## Central carbon metabolites in human SGBS adipocytes differentiated with rosiglitazone, DINCH or MINCH

SGBS is a human preadipocyte strain that can be differentiated into fat cells in culture. Here the cells were differentiated for 12 days without the PPARG agonist rosiglitazone, with one of four doses of either the plasticizer DINCH or its primary metabolite MINCH added. They were compared with cells differentiated with rosiglitazone as an adipogenic reference and with untreated cells differentiated without it. DINCH replaced the phthalate DEHP, and MINCH has been proposed to promote adipocyte differentiation; polar metabolites were measured by targeted LC-MS/MS.

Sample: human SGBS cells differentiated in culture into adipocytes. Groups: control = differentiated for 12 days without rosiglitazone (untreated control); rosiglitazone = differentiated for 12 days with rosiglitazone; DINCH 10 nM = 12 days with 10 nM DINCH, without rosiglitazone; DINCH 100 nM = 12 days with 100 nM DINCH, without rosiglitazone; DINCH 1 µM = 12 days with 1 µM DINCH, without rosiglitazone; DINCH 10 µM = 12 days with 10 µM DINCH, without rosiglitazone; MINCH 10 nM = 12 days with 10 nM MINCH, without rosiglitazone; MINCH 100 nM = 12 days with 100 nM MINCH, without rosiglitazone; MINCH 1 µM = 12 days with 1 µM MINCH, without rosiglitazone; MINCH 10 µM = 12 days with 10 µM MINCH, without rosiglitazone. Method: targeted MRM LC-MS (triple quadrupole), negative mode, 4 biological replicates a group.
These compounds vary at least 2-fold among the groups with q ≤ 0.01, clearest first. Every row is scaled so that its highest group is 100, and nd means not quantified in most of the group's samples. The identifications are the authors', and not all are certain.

name	control	rosiglitazone	DINCH 10 nM	DINCH 100 nM	DINCH 1 µM	DINCH 10 µM	MINCH 10 nM	MINCH 100 nM	MINCH 1 µM	MINCH 10 µM
Phosphoenolpyruvic acid	6	100	4	5	5	4	3	3	8	16
Ribose 5-phosphate	10	100	7	8	9	10	7	8	12	15
Glyceraldehyde 3-phosphate	9	100	8	10	9	9	7	9	13	32
Pyruvic acid	11	100	10	12	8	10	7	12	11	24
3-Phosphoglyceric acid	6	100	4	4	4	2	2	2	6	14
Lactic acid	11	100	17	16	15	15	11	18	16	49
Ribulose 5-phosphate	9	100	4	6	7	6	5	5	10	12
Glycerol 3-phosphate	5	100	3	4	7	5	3	4	8	16
Glucose 6-phosphate	8	100	9	11	11	13	10	10	10	14
Oxaloacetic acid	8	100	6	6	8	8	5	7	11	31
Alanine	34	100	21	22	25	25	21	24	35	60
Sedoheptulose 7-phosphate	9	100	12	14	15	17	12	14	10	15
Fructose 6-phosphate	11	100	13	16	20	19	14	17	13	19
Glutamic acid	71	21	57	61	68	77	78	75	67	100

Cells differentiated with rosiglitazone hold the highest levels of nearly all glycolytic and pentose phosphate intermediates, including glycerol 3-phosphate, the backbone for triglyceride synthesis, while glutamate runs the other way and is lowest with rosiglitazone. MINCH at 10 µM gives a smaller rise in the same direction (lactate 49, alanine 60, glyceraldehyde 3-phosphate 32) and the highest glutamate, whereas DINCH and lower MINCH doses stay close to the untreated control. These are peak areas per well with no correction for cell number, and rosiglitazone-differentiated adipocytes are larger and more fully differentiated, so part of the rise may reflect more cellular material. The four replicates per group are separate cultures of one cell strain derived from a single donor, not different individuals.